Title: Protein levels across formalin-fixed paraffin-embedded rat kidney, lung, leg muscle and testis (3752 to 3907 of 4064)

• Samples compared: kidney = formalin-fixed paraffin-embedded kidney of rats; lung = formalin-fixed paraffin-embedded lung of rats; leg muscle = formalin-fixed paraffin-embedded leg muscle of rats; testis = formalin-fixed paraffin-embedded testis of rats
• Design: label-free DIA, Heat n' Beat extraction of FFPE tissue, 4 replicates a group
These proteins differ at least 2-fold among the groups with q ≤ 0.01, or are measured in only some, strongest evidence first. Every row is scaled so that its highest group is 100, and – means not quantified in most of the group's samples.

{"gene": "Smap2", "name": "", "kidney": 47, "lung": 49, "leg muscle": 100, "testis": 56}
{"gene": "Il6st", "name": "Interleukin-6 receptor subunit beta", "kidney": 45, "lung": 100, "leg muscle": "–", "testis": "–"}
{"gene": "Tial1", "name": "Tia1 cytotoxic granule-associated RNA binding protein-like 1", "kidney": 81, "lung": 92, "leg muscle": 50, "testis": 100}
{"gene": "Vps52", "name": "Vacuolar protein sorting-associated protein 52 homolog", "kidney": 100, "lung": 69, "leg muscle": 45, "testis": 74}
{"gene": "Pigt", "name": "Phosphatidylinositol glycan anchor biosynthesis, class T", "kidney": 89, "lung": 44, "leg muscle": "–", "testis": 100}
{"gene": "Rprd1a", "name": "Regulation of nuclear pre-mRNA domain-containing protein 1A", "kidney": 66, "lung": 43, "leg muscle": "–", "testis": 100}
{"gene": "Nup85", "name": "Nuclear pore complex protein Nup85", "kidney": 100, "lung": 84, "leg muscle": 47, "testis": 91}
{"gene": "Mia2", "name": "Melanoma inhibitory activity protein 2", "kidney": 100, "lung": 45, "leg muscle": 64, "testis": 54}
{"gene": "H4c2", "name": "Histone H4", "kidney": 56, "lung": 100, "leg muscle": 50, "testis": 63}
{"gene": "Luc7l", "name": "", "kidney": 51, "lung": 49, "leg muscle": "–", "testis": 100}
{"gene": "Usp11", "name": "Ubiquitin carboxyl-terminal hydrolase 11", "kidney": 44, "lung": 67, "leg muscle": "–", "testis": 100}
{"gene": "Cct6b", "name": "Chaperonin containing TCP1 subunit 6B", "kidney": 62, "lung": "–", "leg muscle": "–", "testis": 100}
{"gene": "Higd2a", "name": "HIG1 hypoxia inducible domain family, member 2A", "kidney": 61, "lung": 100, "leg muscle": "–", "testis": 48}
{"gene": "Fdft1", "name": "Squalene synthase", "kidney": 45, "lung": "–", "leg muscle": "–", "testis": 100}
{"gene": "Nelfcd", "name": "Negative elongation factor complex member C/D", "kidney": 47, "lung": 82, "leg muscle": "–", "testis": 100}
{"gene": "Nup107", "name": "Nuclear pore complex protein Nup107", "kidney": 46, "lung": 72, "leg muscle": 100, "testis": 60}
{"gene": "Snrnp40", "name": "U5 small nuclear ribonucleoprotein 40 kDa protein", "kidney": 49, "lung": 51, "leg muscle": 47, "testis": 100}
{"gene": "Selenot", "name": "Thioredoxin reductase-like selenoprotein T", "kidney": 61, "lung": 100, "leg muscle": "–", "testis": 46}
{"gene": "Skic2", "name": "", "kidney": 48, "lung": 73, "leg muscle": "–", "testis": 100}
{"gene": "ENSRNOG00000068649", "name": "Ig-like domain-containing protein", "kidney": 77, "lung": 100, "leg muscle": 42, "testis": "–"}
{"gene": "Dnah7", "name": "Dynein axonemal heavy chain 7", "kidney": 100, "lung": "–", "leg muscle": "–", "testis": 73}
{"gene": "Nostrin", "name": "Nostrin", "kidney": "–", "lung": 64, "leg muscle": "–", "testis": 100}
{"gene": "Stk38", "name": "non-specific serine/threonine protein kinase", "kidney": 53, "lung": 100, "leg muscle": 79, "testis": 49}
{"gene": "Cyp2c7", "name": "Cytochrome P450 2C7", "kidney": "–", "lung": 100, "leg muscle": 65, "testis": "–"}
{"gene": "Vcan", "name": "Versican core protein", "kidney": "–", "lung": 60, "leg muscle": 100, "testis": "–"}
{"gene": "Slco2a1", "name": "Solute carrier organic anion transporter family member", "kidney": "–", "lung": 38, "leg muscle": 100, "testis": 44}
{"gene": "Fmo1", "name": "Flavin-containing monooxygenase 1", "kidney": 100, "lung": 81, "leg muscle": "–", "testis": "–"}
{"gene": "Epcam", "name": "Epithelial cell adhesion molecule", "kidney": 100, "lung": 65, "leg muscle": "–", "testis": "–"}
{"gene": "Dmtn", "name": "Dematin", "kidney": 73, "lung": 100, "leg muscle": "–", "testis": "–"}
{"gene": "Mt1", "name": "Metallothionein-1", "kidney": 65, "lung": "–", "leg muscle": "–", "testis": 100}
{"gene": "Oxct2a", "name": "Succinyl-CoA:3-ketoacid coenzyme A transferase 2A, mitochondrial", "kidney": 67, "lung": "–", "leg muscle": "–", "testis": 100}
{"gene": "Lrp1b", "name": "", "kidney": 43, "lung": 35, "leg muscle": 100, "testis": "–"}
{"gene": "Tdrd6", "name": "Tudor domain-containing protein 6", "kidney": "–", "lung": 71, "leg muscle": "–", "testis": 100}
{"gene": "Slc25a1", "name": "Tricarboxylate transport protein, mitochondrial", "kidney": 100, "lung": 75, "leg muscle": "–", "testis": 64}
{"gene": "Emb", "name": "Embigin", "kidney": 93, "lung": 56, "leg muscle": "–", "testis": 100}
{"gene": "Syne2", "name": "Nesprin-2", "kidney": 100, "lung": 77, "leg muscle": "–", "testis": 94}
{"gene": "Pex3", "name": "Peroxisomal biogenesis factor 3", "kidney": 100, "lung": "–", "leg muscle": "–", "testis": 68}
{"gene": "Actl9", "name": "Actin-like 9", "kidney": 70, "lung": "–", "leg muscle": "–", "testis": 100}
{"gene": "Oscp1", "name": "Protein OSCP1", "kidney": 100, "lung": 42, "leg muscle": "–", "testis": 94}
{"gene": "Clmn", "name": "Calmin", "kidney": 87, "lung": "–", "leg muscle": "–", "testis": 100}
{"gene": "Haao", "name": "3-hydroxyanthranilate 3,4-dioxygenase", "kidney": 100, "lung": 73, "leg muscle": "–", "testis": "–"}
{"gene": "Cyth2", "name": "Cytohesin-2", "kidney": 100, "lung": 73, "leg muscle": "–", "testis": 91}
{"gene": "Hpd", "name": "4-hydroxyphenylpyruvate dioxygenase", "kidney": 100, "lung": 78, "leg muscle": "–", "testis": "–"}
{"gene": "Mt2", "name": "Metallothionein-2", "kidney": 75, "lung": "–", "leg muscle": "–", "testis": 100}
{"gene": "Prxl2b", "name": "Prostamide/prostaglandin F synthase", "kidney": 100, "lung": "–", "leg muscle": 79, "testis": "–"}
{"gene": "Xpnpep2", "name": "Xaa-Pro aminopeptidase 2", "kidney": 100, "lung": 82, "leg muscle": "–", "testis": "–"}
{"gene": "Ppp1r1a", "name": "Protein phosphatase 1 regulatory subunit 1A", "kidney": 100, "lung": "–", "leg muscle": 94, "testis": "–"}
{"gene": "Cesl1", "name": "Carboxylic ester hydrolase", "kidney": 100, "lung": "–", "leg muscle": "–", "testis": "–"}
{"gene": "Myot", "name": "Myotilin", "kidney": "–", "lung": "–", "leg muscle": 100, "testis": "–"}
{"gene": "Anxa8", "name": "Annexin A8", "kidney": "–", "lung": 100, "leg muscle": "–", "testis": "–"}
{"gene": "Slc12a1", "name": "Solute carrier family 12 member 1", "kidney": 100, "lung": "–", "leg muscle": "–", "testis": "–"}
{"gene": "Dhrs7l1", "name": "Dehydrogenase/reductase (SDR family) member 7", "kidney": 100, "lung": "–", "leg muscle": "–", "testis": "–"}
{"gene": "Dnaaf1", "name": "Dynein axonemal assembly factor 1", "kidney": "–", "lung": "–", "leg muscle": "–", "testis": 100}
{"gene": "Trim54", "name": "Tripartite motif-containing protein 54", "kidney": "–", "lung": "–", "leg muscle": 100, "testis": "–"}
{"gene": "Akr1c12l1", "name": "Aldo-keto reductase family 1, member C12-like 1", "kidney": 100, "lung": "–", "leg muscle": "–", "testis": "–"}
{"gene": "Gp5", "name": "Platelet glycoprotein V", "kidney": "–", "lung": 100, "leg muscle": "–", "testis": "–"}
{"gene": "Rsph6a", "name": "Radial spoke head 6 homolog A", "kidney": "–", "lung": "–", "leg muscle": "–", "testis": 100}
{"gene": "Ttc36", "name": "Tetratricopeptide repeat protein 36", "kidney": 100, "lung": "–", "leg muscle": "–", "testis": "–"}
{"gene": "Ment", "name": "Protein MENT", "kidney": "–", "lung": "–", "leg muscle": "–", "testis": 100}
{"gene": "LOC103694557", "name": "", "kidney": "–", "lung": "–", "leg muscle": "–", "testis": 100}
{"gene": "RGD1309049", "name": "", "kidney": "–", "lung": "–", "leg muscle": "–", "testis": 100}
{"gene": "Lypd4", "name": "Ly6/Plaur domain containing 4", "kidney": "–", "lung": "–", "leg muscle": "–", "testis": 100}
{"gene": "Smpd5", "name": "sphingomyelin phosphodiesterase", "kidney": "–", "lung": "–", "leg muscle": "–", "testis": 100}
{"gene": "Cavin4", "name": "Caveolae-associated protein 4", "kidney": "–", "lung": "–", "leg muscle": 100, "testis": "–"}
{"gene": "Cltrn", "name": "Collectrin", "kidney": 100, "lung": "–", "leg muscle": "–", "testis": "–"}
{"gene": "Reep6", "name": "Receptor expression-enhancing protein 6", "kidney": "–", "lung": "–", "leg muscle": "–", "testis": 100}
{"gene": "Ddx3y", "name": "", "kidney": "–", "lung": "–", "leg muscle": "–", "testis": 100}
{"gene": "Dynlt2b", "name": "", "kidney": "–", "lung": "–", "leg muscle": "–", "testis": 100}
{"gene": "Dkkl1", "name": "Dickkopf like acrosomal protein 1", "kidney": "–", "lung": "–", "leg muscle": "–", "testis": 100}
{"gene": "Tekt3", "name": "Tektin-3", "kidney": "–", "lung": "–", "leg muscle": "–", "testis": 100}
{"gene": "Akr1c3l1", "name": "Aldo-keto reductase family 1 member C3-like 1", "kidney": 100, "lung": "–", "leg muscle": "–", "testis": "–"}
{"gene": "Mep1b", "name": "Meprin A subunit beta", "kidney": 100, "lung": "–", "leg muscle": "–", "testis": "–"}
{"gene": "ENSRNOG00000062895", "name": "Purine rich element binding protein B", "kidney": 100, "lung": "–", "leg muscle": "–", "testis": "–"}
{"gene": "Armc12", "name": "Armadillo repeat containing 12", "kidney": "–", "lung": "–", "leg muscle": "–", "testis": 100}
{"gene": "Dbil5", "name": "Diazepam-binding inhibitor-like 5", "kidney": "–", "lung": "–", "leg muscle": "–", "testis": 100}
{"gene": "Fthl17b", "name": "Ferritin", "kidney": "–", "lung": "–", "leg muscle": "–", "testis": 100}
{"gene": "Ager", "name": "Advanced glycosylation end product-specific receptor", "kidney": "–", "lung": 100, "leg muscle": "–", "testis": "–"}
{"gene": "Smtnl1", "name": "Smoothelin-like 1", "kidney": "–", "lung": "–", "leg muscle": 100, "testis": "–"}
{"gene": "C16h13orf46", "name": "Similar to human chromosome 13 open reading frame 46", "kidney": "–", "lung": "–", "leg muscle": "–", "testis": 100}
{"gene": "Ankrd2", "name": "Ankyrin repeat domain 2", "kidney": "–", "lung": "–", "leg muscle": 100, "testis": "–"}
{"gene": "Sugct", "name": "Succinyl-CoA:glutarate CoA-transferase", "kidney": 100, "lung": "–", "leg muscle": "–", "testis": "–"}
{"gene": "Tppp2", "name": "Tubulin polymerization-promoting protein family member 2", "kidney": "–", "lung": "–", "leg muscle": "–", "testis": 100}
{"gene": "Crisp2", "name": "Cysteine-rich secretory protein 2", "kidney": "–", "lung": "–", "leg muscle": "–", "testis": 100}
{"gene": "Hnmt", "name": "Histamine N-methyltransferase", "kidney": 100, "lung": "–", "leg muscle": "–", "testis": "–"}
{"gene": "Spag16", "name": "", "kidney": "–", "lung": "–", "leg muscle": "–", "testis": 100}
{"gene": "Myh13", "name": "Myosin heavy chain 13", "kidney": "–", "lung": "–", "leg muscle": 100, "testis": "–"}
{"gene": "Adam1", "name": "Disintegrin and metalloproteinase domain-containing protein 1", "kidney": "–", "lung": "–", "leg muscle": "–", "testis": 100}
{"gene": "Gba3", "name": "Cytosolic beta-glucosidase", "kidney": 100, "lung": "–", "leg muscle": "–", "testis": "–"}
{"gene": "Myoz1", "name": "Myozenin 1", "kidney": "–", "lung": "–", "leg muscle": 100, "testis": "–"}
{"gene": "Fabp9", "name": "Fatty acid-binding protein 9", "kidney": "–", "lung": "–", "leg muscle": "–", "testis": 100}
{"gene": "Umod", "name": "Uromodulin", "kidney": 100, "lung": "–", "leg muscle": "–", "testis": "–"}
{"gene": "Itga2b", "name": "Integrin alpha-IIb", "kidney": "–", "lung": 100, "leg muscle": "–", "testis": "–"}
{"gene": "Tekt2", "name": "Tektin-2", "kidney": "–", "lung": "–", "leg muscle": "–", "testis": 100}
{"gene": "Mybph", "name": "Myosin-binding protein H", "kidney": "–", "lung": "–", "leg muscle": 100, "testis": "–"}
{"gene": "Acr", "name": "Acrosin", "kidney": "–", "lung": "–", "leg muscle": "–", "testis": 100}
{"gene": "Actl7a", "name": "Actin-like protein 7A", "kidney": "–", "lung": "–", "leg muscle": "–", "testis": 100}
{"gene": "Cct8l2", "name": "Chaperonin containing TCP1 subunit 8 like 2", "kidney": "–", "lung": "–", "leg muscle": "–", "testis": 100}
{"gene": "Dpys", "name": "Dihydropyrimidinase", "kidney": 100, "lung": "–", "leg muscle": "–", "testis": "–"}
{"gene": "Ppp1r3a", "name": "Protein phosphatase 1, regulatory subunit 3A", "kidney": "–", "lung": "–", "leg muscle": 100, "testis": "–"}
{"gene": "Slc34a1", "name": "Sodium-dependent phosphate transport protein 2A", "kidney": 100, "lung": "–", "leg muscle": "–", "testis": "–"}
{"gene": "Sftpc", "name": "Surfactant protein C", "kidney": "–", "lung": 100, "leg muscle": "–", "testis": "–"}
{"gene": "Cabs1", "name": "Calcium-binding and spermatid-specific protein 1", "kidney": "–", "lung": "–", "leg muscle": "–", "testis": 100}
{"gene": "Pnma6e", "name": "PNMA family member 6E", "kidney": "–", "lung": "–", "leg muscle": "–", "testis": 100}
{"gene": "Cyp11a1", "name": "Cholesterol side-chain cleavage enzyme, mitochondrial", "kidney": "–", "lung": "–", "leg muscle": "–", "testis": 100}
{"gene": "Pdha2", "name": "Pyruvate dehydrogenase E1 component subunit alpha, testis-specific form, mitochondrial", "kidney": "–", "lung": "–", "leg muscle": "–", "testis": 100}
{"gene": "Tcp11", "name": "T-complex protein 11 homolog", "kidney": "–", "lung": "–", "leg muscle": "–", "testis": 100}
{"gene": "Cep72", "name": "Centrosomal protein of 72 kDa", "kidney": "–", "lung": "–", "leg muscle": "–", "testis": 100}
{"gene": "Acrbp", "name": "Acrosin-binding protein", "kidney": "–", "lung": "–", "leg muscle": "–", "testis": 100}
{"gene": "Slc47a1", "name": "Multidrug and toxin extrusion protein 1", "kidney": 100, "lung": "–", "leg muscle": "–", "testis": "–"}
{"gene": "Fhl5", "name": "Four and a half LIM domains protein 5", "kidney": "–", "lung": "–", "leg muscle": "–", "testis": 100}
{"gene": "Gprc5c", "name": "G protein-coupled receptor, class C, group 5, member C", "kidney": 100, "lung": "–", "leg muscle": "–", "testis": "–"}
{"gene": "Alpk3", "name": "Alpha-protein kinase 3", "kidney": "–", "lung": "–", "leg muscle": 100, "testis": "–"}
{"gene": "Pebp4", "name": "Phosphatidylethanolamine binding protein 4", "kidney": "–", "lung": "–", "leg muscle": "–", "testis": 100}
{"gene": "Bsnd", "name": "Barttin", "kidney": 100, "lung": "–", "leg muscle": "–", "testis": "–"}
{"gene": "Boll", "name": "Boule homolog, RNA binding protein", "kidney": "–", "lung": "–", "leg muscle": "–", "testis": 100}
{"gene": "Prr27", "name": "Proline rich 27", "kidney": "–", "lung": "–", "leg muscle": "–", "testis": 100}
{"gene": "Sftpd", "name": "Pulmonary surfactant-associated protein D", "kidney": "–", "lung": 100, "leg muscle": "–", "testis": "–"}
{"gene": "Tcap", "name": "Titin-cap", "kidney": "–", "lung": "–", "leg muscle": 100, "testis": "–"}
{"gene": "Acmsd", "name": "2-amino-3-carboxymuconate-6-semialdehyde decarboxylase", "kidney": 100, "lung": "–", "leg muscle": "–", "testis": "–"}
{"gene": "Glipr1l1", "name": "GLIPR1 like 1", "kidney": "–", "lung": "–", "leg muscle": "–", "testis": 100}
{"gene": "Gchfr", "name": "GTP cyclohydrolase 1 feedback regulatory protein", "kidney": 100, "lung": "–", "leg muscle": "–", "testis": "–"}
{"gene": "Tmem38a", "name": "Trimeric intracellular cation channel type A", "kidney": "–", "lung": "–", "leg muscle": 100, "testis": "–"}
{"gene": "Tex101", "name": "Testis expressed 101", "kidney": "–", "lung": "–", "leg muscle": "–", "testis": 100}
{"gene": "LOC102556347", "name": "", "kidney": "–", "lung": "–", "leg muscle": "–", "testis": 100}
{"gene": "Mep1a", "name": "Meprin A subunit alpha", "kidney": 100, "lung": "–", "leg muscle": "–", "testis": "–"}
{"gene": "Cybrd1", "name": "Plasma membrane ascorbate-dependent reductase CYBRD1", "kidney": "–", "lung": 100, "leg muscle": "–", "testis": "–"}
{"gene": "Glyat", "name": "Glycine N-acyltransferase", "kidney": 100, "lung": "–", "leg muscle": "–", "testis": "–"}
{"gene": "Akr1c13", "name": "Aldo-keto reductase family 1, member C13", "kidney": 100, "lung": "–", "leg muscle": "–", "testis": "–"}
{"gene": "Myh7b", "name": "Myosin heavy chain 7B", "kidney": "–", "lung": "–", "leg muscle": 100, "testis": "–"}
{"gene": "Aqp8", "name": "Aquaporin-8", "kidney": "–", "lung": "–", "leg muscle": "–", "testis": 100}
{"gene": "Tmsb15a", "name": "Thymosin beta", "kidney": "–", "lung": "–", "leg muscle": "–", "testis": 100}
{"gene": "Chic1", "name": "Testis specific X-linked gene", "kidney": "–", "lung": "–", "leg muscle": "–", "testis": 100}
{"gene": "Pkia", "name": "cAMP-dependent protein kinase inhibitor alpha", "kidney": "–", "lung": "–", "leg muscle": 100, "testis": "–"}
{"gene": "Cbs", "name": "Cystathionine beta-synthase", "kidney": 100, "lung": "–", "leg muscle": "–", "testis": "–"}
{"gene": "Hgd", "name": "Homogentisate 1,2-dioxygenase", "kidney": 100, "lung": "–", "leg muscle": "–", "testis": "–"}
{"gene": "Iqcn", "name": "IQ motif containing N", "kidney": "–", "lung": "–", "leg muscle": "–", "testis": 100}
{"gene": "H1-6", "name": "Histone H1t", "kidney": "–", "lung": "–", "leg muscle": "–", "testis": 100}
{"gene": "Sh3bgr", "name": "SH3 domain binding glutamate-rich protein", "kidney": "–", "lung": "–", "leg muscle": 100, "testis": "–"}
{"gene": "Zpbp", "name": "Zona pellucida binding protein", "kidney": "–", "lung": "–", "leg muscle": "–", "testis": 100}
{"gene": "Slc22a8", "name": "Organic anion transporter 3", "kidney": 100, "lung": "–", "leg muscle": "–", "testis": "–"}
{"gene": "ENSRNOG00000066876", "name": "", "kidney": "–", "lung": "–", "leg muscle": "–", "testis": 100}
{"gene": "Slc22a6", "name": "Solute carrier family 22 member 6", "kidney": 100, "lung": "–", "leg muscle": "–", "testis": "–"}
{"gene": "Cyp2d1", "name": "Cytochrome P450", "kidney": 100, "lung": "–", "leg muscle": "–", "testis": "–"}
{"gene": "Gp1ba", "name": "Platelet glycoprotein Ib alpha chain", "kidney": "–", "lung": 100, "leg muscle": "–", "testis": "–"}
{"gene": "Slc22a2", "name": "Solute carrier family 22 member 2", "kidney": 100, "lung": "–", "leg muscle": "–", "testis": "–"}
{"gene": "Tmt1b", "name": "Thiol S-methyltransferase TMT1B", "kidney": 100, "lung": "–", "leg muscle": "–", "testis": "–"}
{"gene": "Sftpa1", "name": "Pulmonary surfactant-associated protein A", "kidney": "–", "lung": 100, "leg muscle": "–", "testis": "–"}
{"gene": "Ccdc13", "name": "Coiled-coil domain containing 13", "kidney": "–", "lung": "–", "leg muscle": "–", "testis": 100}
{"gene": "Allc", "name": "Probable inactive allantoicase", "kidney": "–", "lung": "–", "leg muscle": "–", "testis": 100}
{"gene": "Aspdh", "name": "Aspartate dehydrogenase domain-containing protein", "kidney": 100, "lung": "–", "leg muscle": "–", "testis": "–"}
{"gene": "Cacna1s", "name": "Voltage-dependent L-type calcium channel subunit alpha-1S", "kidney": "–", "lung": "–", "leg muscle": 100, "testis": "–"}
{"gene": "Tmod4", "name": "Tropomodulin 4", "kidney": "–", "lung": "–", "leg muscle": 100, "testis": "–"}
{"gene": "Ush1c", "name": "Harmonin", "kidney": 100, "lung": "–", "leg muscle": "–", "testis": "–"}
{"gene": "Trdn", "name": "Triadin", "kidney": "–", "lung": "–", "leg muscle": 100, "testis": "–"}
{"gene": "Saxo4", "name": "Stabilizer of axonemal microtubules 4", "kidney": "–", "lung": "–", "leg muscle": "–", "testis": 100}
{"gene": "Ugt1a1", "name": "UDP-glucuronosyltransferase 1A1", "kidney": 100, "lung": "–", "leg muscle": "–", "testis": "–"}